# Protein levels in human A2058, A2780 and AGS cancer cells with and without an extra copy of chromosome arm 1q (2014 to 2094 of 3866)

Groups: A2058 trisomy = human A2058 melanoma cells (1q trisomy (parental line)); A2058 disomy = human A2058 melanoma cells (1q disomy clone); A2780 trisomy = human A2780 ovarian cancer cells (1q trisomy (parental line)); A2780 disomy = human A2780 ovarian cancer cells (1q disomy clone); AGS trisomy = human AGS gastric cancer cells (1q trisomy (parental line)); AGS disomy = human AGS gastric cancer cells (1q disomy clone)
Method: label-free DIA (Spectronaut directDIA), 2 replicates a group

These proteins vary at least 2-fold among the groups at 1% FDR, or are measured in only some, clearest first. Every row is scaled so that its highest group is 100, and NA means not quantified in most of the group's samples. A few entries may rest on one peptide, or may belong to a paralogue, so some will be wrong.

Armadillo repeat-containing protein 6 (ARMC6) | A2058 trisomy = 88, A2058 disomy = 71, A2780 trisomy = 83, A2780 disomy = 100, AGS trisomy = 41, AGS disomy = 44
Mitogen-activated protein kinase 3 (MAPK3) | A2058 trisomy = 43, A2058 disomy = 37, A2780 trisomy = 32, A2780 disomy = 38, AGS trisomy = 81, AGS disomy = 100
Sialate O-acetylesterase (SIAE) | A2058 trisomy = 59, A2058 disomy = 100, A2780 trisomy = 31, A2780 disomy = 49, AGS trisomy = 98, AGS disomy = 79
E3 ubiquitin-protein ligase ZFP91 (ZFP91) | A2058 trisomy = 68, A2058 disomy = 65, A2780 trisomy = 100, A2780 disomy = 88, AGS trisomy = 41, AGS disomy = 34
Origin recognition complex subunit 3 (ORC3) | A2058 trisomy = 39, A2058 disomy = 38, A2780 trisomy = 89, A2780 disomy = 100, AGS trisomy = 53, AGS disomy = 59
Methylthioribose-1-phosphate isomerase (MRI1) | A2058 trisomy = 35, A2058 disomy = 45, A2780 trisomy = 83, A2780 disomy = 100, AGS trisomy = 39, AGS disomy = 47
Chromobox protein homolog 8 (CBX8) | A2058 trisomy = 46, A2058 disomy = 42, A2780 trisomy = 100, A2780 disomy = 90, AGS trisomy = 34, AGS disomy = 30
Asparagine--tRNA ligase, cytoplasmic (NARS1) | A2058 trisomy = 89, A2058 disomy = 100, A2780 trisomy = 81, A2780 disomy = 90, AGS trisomy = 44, AGS disomy = 42
Solute carrier family 35 member G2 (SLC35G2) | A2058 trisomy = 22, A2058 disomy = 37, A2780 trisomy = 50, A2780 disomy = 100, AGS trisomy = NA, AGS disomy = NA
Neurabin-2 (PPP1R9B) | A2058 trisomy = 67, A2058 disomy = 88, A2780 trisomy = 100, A2780 disomy = 88, AGS trisomy = 40, AGS disomy = 40
Protein PAXX (PAXX) | A2058 trisomy = 100, A2058 disomy = 85, A2780 trisomy = 38, A2780 disomy = 47, AGS trisomy = 62, AGS disomy = 45
Inositol 1,4,5-trisphosphate-gated calcium channel ITPR1 (ITPR1) | A2058 trisomy = 79, A2058 disomy = 100, A2780 trisomy = 30, A2780 disomy = 20, AGS trisomy = 25, AGS disomy = 22
V-type proton ATPase subunit B, brain isoform (ATP6V1B2) | A2058 trisomy = 100, A2058 disomy = 80, A2780 trisomy = 47, A2780 disomy = 56, AGS trisomy = 41, AGS disomy = 44
DnaJ homolog subfamily C member 1 (DNAJC1) | A2058 trisomy = 22, A2058 disomy = 21, A2780 trisomy = 51, A2780 disomy = 45, AGS trisomy = 80, AGS disomy = 100
Enhancer of filamentation 1 (NEDD9) | A2058 trisomy = 81, A2058 disomy = 28, A2780 trisomy = NA, A2780 disomy = NA, AGS trisomy = 96, AGS disomy = 100
Sphingosine-1-phosphate phosphatase 1 (SGPP1) | A2058 trisomy = 28, A2058 disomy = 53, A2780 trisomy = 37, A2780 disomy = 26, AGS trisomy = 70, AGS disomy = 100
Syntaxin-10 (STX10) | A2058 trisomy = 76, A2058 disomy = 100, A2780 trisomy = 48, A2780 disomy = 53, AGS trisomy = 34, AGS disomy = 32
Epidermal growth factor receptor substrate 15-like 1 (EPS15L1) | A2058 trisomy = 47, A2058 disomy = 42, A2780 trisomy = 100, A2780 disomy = 98, AGS trisomy = 66, AGS disomy = 72
Uridine-cytidine kinase 2 (UCK2) | A2058 trisomy = 80, A2058 disomy = 59, A2780 trisomy = 100, A2780 disomy = 75, AGS trisomy = 56, AGS disomy = 38
GDP-fucose protein O-fucosyltransferase 2 (POFUT2) | A2058 trisomy = 52, A2058 disomy = 100, A2780 trisomy = 34, A2780 disomy = 37, AGS trisomy = 48, AGS disomy = 70
tRNA dimethylallyltransferase (TRIT1) | A2058 trisomy = 36, A2058 disomy = 44, A2780 trisomy = 100, A2780 disomy = 93, AGS trisomy = 43, AGS disomy = 46
Putative RNA polymerase II subunit B1 CTD phosphatase RPAP2 (RPAP2) | A2058 trisomy = 32, A2058 disomy = 34, A2780 trisomy = 100, A2780 disomy = 84, AGS trisomy = 65, AGS disomy = 54
Zinc finger MYM-type protein 2 (ZMYM2) | A2058 trisomy = 50, A2058 disomy = 34, A2780 trisomy = 100, A2780 disomy = 86, AGS trisomy = 71, AGS disomy = 68
Pterin-4-alpha-carbinolamine dehydratase 2 (PCBD2) | A2058 trisomy = 28, A2058 disomy = 37, A2780 trisomy = 37, A2780 disomy = 41, AGS trisomy = 100, AGS disomy = 94
Zinc finger SWIM domain-containing protein 8 (ZSWIM8) | A2058 trisomy = 99, A2058 disomy = 100, A2780 trisomy = 38, A2780 disomy = 43, AGS trisomy = 44, AGS disomy = 45
F-box-like/WD repeat-containing protein TBL1Y (TBL1Y) | A2058 trisomy = 22, A2058 disomy = 100, A2780 trisomy = 31, A2780 disomy = 21, AGS trisomy = 71, AGS disomy = 81
Isopentenyl-diphosphate Delta-isomerase 1 (IDI1) | A2058 trisomy = 100, A2058 disomy = 34, A2780 trisomy = 65, A2780 disomy = 63, AGS trisomy = 77, AGS disomy = 94
Sodium/hydrogen exchanger 1 (SLC9A1) | A2058 trisomy = 51, A2058 disomy = 51, A2780 trisomy = 43, A2780 disomy = 31, AGS trisomy = 88, AGS disomy = 100
Disks large homolog 1 (DLG1) | A2058 trisomy = 39, A2058 disomy = 44, A2780 trisomy = 100, A2780 disomy = 60, AGS trisomy = 80, AGS disomy = 78
tRNA N(3)-cytidine methyltransferase METTL2A (METTL2A) | A2058 trisomy = 48, A2058 disomy = 48, A2780 trisomy = 100, A2780 disomy = 97, AGS trisomy = 38, AGS disomy = 40
TBC1 domain family member 17 (TBC1D17) | A2058 trisomy = 40, A2058 disomy = 43, A2780 trisomy = 41, A2780 disomy = 51, AGS trisomy = 100, AGS disomy = 85
Transmembrane protein 62 (TMEM62) | A2058 trisomy = 58, A2058 disomy = 80, A2780 trisomy = 35, A2780 disomy = 21, AGS trisomy = 100, AGS disomy = 88
Caspase recruitment domain-containing protein 19 (CARD19) | A2058 trisomy = 69, A2058 disomy = 100, A2780 trisomy = 24, A2780 disomy = 35, AGS trisomy = 50, AGS disomy = 68
Exocyst complex component 6B (EXOC6B) | A2058 trisomy = 33, A2058 disomy = 35, A2780 trisomy = 40, A2780 disomy = 53, AGS trisomy = 100, AGS disomy = 100
Ectonucleotide pyrophosphatase/phosphodiesterase family member 1 (ENPP1) | A2058 trisomy = 100, A2058 disomy = 50, A2780 trisomy = 22, A2780 disomy = NA, AGS trisomy = NA, AGS disomy = NA
Leucine repeat adapter protein 25 (FAM89B) | A2058 trisomy = 27, A2058 disomy = 30, A2780 trisomy = 48, A2780 disomy = 59, AGS trisomy = 100, AGS disomy = 79
Protein bicaudal D homolog 2 (BICD2) | A2058 trisomy = 92, A2058 disomy = 80, A2780 trisomy = 78, A2780 disomy = 100, AGS trisomy = 39, AGS disomy = 38
Transcription termination factor 3, mitochondrial (MTERF3) | A2058 trisomy = 100, A2058 disomy = 95, A2780 trisomy = 96, A2780 disomy = 96, AGS trisomy = 44, AGS disomy = 40
Uroporphyrinogen-III synthase (Mgu) | A2058 trisomy = 67, A2058 disomy = 45, A2780 trisomy = 100, A2780 disomy = 82, AGS trisomy = 40, AGS disomy = 19
Pseudouridylate synthase TRUB1 (TRUB1) | A2058 trisomy = 62, A2058 disomy = 60, A2780 trisomy = 98, A2780 disomy = 100, AGS trisomy = 46, AGS disomy = 41
Glutathione S-transferase kappa 1 (GSTK1) | A2058 trisomy = 86, A2058 disomy = 100, A2780 trisomy = 38, A2780 disomy = 50, AGS trisomy = 75, AGS disomy = 72
Phosphoserine phosphatase (PSPH) | A2058 trisomy = 100, A2058 disomy = 52, A2780 trisomy = 59, A2780 disomy = 52, AGS trisomy = 37, AGS disomy = 38
LON peptidase N-terminal domain and RING finger protein 2 (LONRF2) | A2058 trisomy = 100, A2058 disomy = 20, A2780 trisomy = NA, A2780 disomy = NA, AGS trisomy = NA, AGS disomy = 41
UBX domain-containing protein 6 (UBXN6) | A2058 trisomy = 69, A2058 disomy = 100, A2780 trisomy = 38, A2780 disomy = 42, AGS trisomy = 61, AGS disomy = 55
tRNA (guanosine(18)-2'-O)-methyltransferase TARBP1 (TARBP1) | A2058 trisomy = 100, A2058 disomy = 77, A2780 trisomy = 66, A2780 disomy = 46, AGS trisomy = 81, AGS disomy = 36
Chromobox protein homolog 5 (CBX5) | A2058 trisomy = 59, A2058 disomy = 52, A2780 trisomy = 94, A2780 disomy = 100, AGS trisomy = 39, AGS disomy = 47
Homologous-pairing protein 2 homolog (PSMC3IP) | A2058 trisomy = 61, A2058 disomy = 51, A2780 trisomy = 100, A2780 disomy = 85, AGS trisomy = 21, AGS disomy = 23
POC1 centriolar protein homolog A (POC1A) | A2058 trisomy = 30, A2058 disomy = 29, A2780 trisomy = 100, A2780 disomy = 95, AGS trisomy = 44, AGS disomy = 40
Docking protein 1 (DOK1) | A2058 trisomy = NA, A2058 disomy = NA, A2780 trisomy = 20, A2780 disomy = 17, AGS trisomy = 100, AGS disomy = 74
Pre-B-cell leukemia transcription factor 3 (PBX3) | A2058 trisomy = 21, A2058 disomy = NA, A2780 trisomy = 93, A2780 disomy = 100, AGS trisomy = NA, AGS disomy = NA
DnaJ homolog subfamily C member 7 (DNAJC7) | A2058 trisomy = 99, A2058 disomy = 100, A2780 trisomy = 57, A2780 disomy = 49, AGS trisomy = 43, AGS disomy = 43
Syntaxin-4 (STX4) | A2058 trisomy = 48, A2058 disomy = 64, A2780 trisomy = 41, A2780 disomy = 43, AGS trisomy = 94, AGS disomy = 100
Transmembrane and coiled-coil domain-containing protein 3 (TMCO3) | A2058 trisomy = 28, A2058 disomy = 38, A2780 trisomy = 40, A2780 disomy = 35, AGS trisomy = 100, AGS disomy = 73
DNA replication complex GINS protein PSF2 (GINS2) | A2058 trisomy = 57, A2058 disomy = 47, A2780 trisomy = 100, A2780 disomy = 89, AGS trisomy = 37, AGS disomy = 48
Rho GTPase-activating protein 35 (ARHGAP35) | A2058 trisomy = 36, A2058 disomy = 36, A2780 trisomy = 50, A2780 disomy = 54, AGS trisomy = 100, AGS disomy = 82
Endothelial lipase (LIPG) | A2058 trisomy = NA, A2058 disomy = NA, A2780 trisomy = 21, A2780 disomy = NA, AGS trisomy = 100, AGS disomy = 48
Endoplasmic reticulum-Golgi intermediate compartment protein 1 (ERGIC1) | A2058 trisomy = 77, A2058 disomy = 100, A2780 trisomy = 44, A2780 disomy = 34, AGS trisomy = 29, AGS disomy = 49
Insulin receptor (INSR) | A2058 trisomy = 40, A2058 disomy = 99, A2780 trisomy = 100, A2780 disomy = 71, AGS trisomy = 26, AGS disomy = 24
UMP-CMP kinase (CMPK1) | A2058 trisomy = 78, A2058 disomy = 68, A2780 trisomy = 35, A2780 disomy = 40, AGS trisomy = 100, AGS disomy = 64
Coiled-coil domain-containing protein 106 (CCDC106) | A2058 trisomy = 40, A2058 disomy = 28, A2780 trisomy = 79, A2780 disomy = 100, AGS trisomy = NA, AGS disomy = NA
WD repeat-containing protein 1 (WDR1) | A2058 trisomy = 65, A2058 disomy = 64, A2780 trisomy = 38, A2780 disomy = 41, AGS trisomy = 86, AGS disomy = 100
Adaptin ear-binding coat-associated protein 2 (NECAP2) | A2058 trisomy = 59, A2058 disomy = 71, A2780 trisomy = 35, A2780 disomy = 47, AGS trisomy = 80, AGS disomy = 100
Protein ARK2N (ARK2N) | A2058 trisomy = 100, A2058 disomy = 76, A2780 trisomy = 87, A2780 disomy = 97, AGS trisomy = 30, AGS disomy = 29
TBC1 domain family member 7 (TBC1D7) | A2058 trisomy = 100, A2058 disomy = 40, A2780 trisomy = 34, A2780 disomy = 32, AGS trisomy = 51, AGS disomy = 47
Coordinator of PRMT5 and differentiation stimulator (COPRS) | A2058 trisomy = 47, A2058 disomy = 35, A2780 trisomy = 80, A2780 disomy = 100, AGS trisomy = 56, AGS disomy = 51
Ubl carboxyl-terminal hydrolase 18 (USP18) | A2058 trisomy = NA, A2058 disomy = NA, A2780 trisomy = 19, A2780 disomy = NA, AGS trisomy = 54, AGS disomy = 100
Regulatory-associated protein of mTOR (RPTOR) | A2058 trisomy = 41, A2058 disomy = 35, A2780 trisomy = 100, A2780 disomy = 99, AGS trisomy = 49, AGS disomy = 46
F-box only protein 30 (FBXO30) | A2058 trisomy = 37, A2058 disomy = 38, A2780 trisomy = 46, A2780 disomy = 41, AGS trisomy = 100, AGS disomy = 63
Low-density lipoprotein receptor-related protein 10 (LRP10) | A2058 trisomy = 44, A2058 disomy = 100, A2780 trisomy = 31, A2780 disomy = 42, AGS trisomy = 47, AGS disomy = 63
Golgi phosphoprotein 3-like (GOLPH3L) | A2058 trisomy = 40, A2058 disomy = 25, A2780 trisomy = 53, A2780 disomy = 51, AGS trisomy = 100, AGS disomy = 58
14-3-3 protein zeta/delta (YWHAZ) | A2058 trisomy = 100, A2058 disomy = 97, A2780 trisomy = 37, A2780 disomy = 43, AGS trisomy = 94, AGS disomy = 92
Guanylate-binding protein 2 (GBP2) | A2058 trisomy = 99, A2058 disomy = 100, A2780 trisomy = 58, A2780 disomy = NA, AGS trisomy = NA, AGS disomy = 17
ATP-dependent DNA helicase Q5 (RECQL5) | A2058 trisomy = 64, A2058 disomy = 100, A2780 trisomy = 62, A2780 disomy = 72, AGS trisomy = 29, AGS disomy = 36
G patch domain-containing protein 4 (GPATCH4) | A2058 trisomy = 91, A2058 disomy = 61, A2780 trisomy = 100, A2780 disomy = 73, AGS trisomy = 67, AGS disomy = 39
GRB2-associated-binding protein 1 (GAB1) | A2058 trisomy = 45, A2058 disomy = 23, A2780 trisomy = 56, A2780 disomy = 45, AGS trisomy = 99, AGS disomy = 100
Tudor and KH domain-containing protein (TDRKH) | A2058 trisomy = 50, A2058 disomy = 30, A2780 trisomy = 71, A2780 disomy = 100, AGS trisomy = 18, AGS disomy = NA
Melanoregulin (MREG) | A2058 trisomy = 100, A2058 disomy = 60, A2780 trisomy = 15, A2780 disomy = 17, AGS trisomy = 34, AGS disomy = NA
Palmitoyltransferase ZDHHC21 (ZDHHC21) | A2058 trisomy = 80, A2058 disomy = 63, A2780 trisomy = 100, A2780 disomy = 63, AGS trisomy = 32, AGS disomy = 23
CLIP-associating protein 1 (CLASP1) | A2058 trisomy = 100, A2058 disomy = 65, A2780 trisomy = 46, A2780 disomy = 42, AGS trisomy = 49, AGS disomy = 49
7SK snRNA methylphosphate capping enzyme (MEPCE) | A2058 trisomy = 90, A2058 disomy = 100, A2780 trisomy = 52, A2780 disomy = 44, AGS trisomy = 44, AGS disomy = 45
Integral membrane protein 2B (ITM2B) | A2058 trisomy = 41, A2058 disomy = 100, A2780 trisomy = 30, A2780 disomy = 38, AGS trisomy = 63, AGS disomy = 81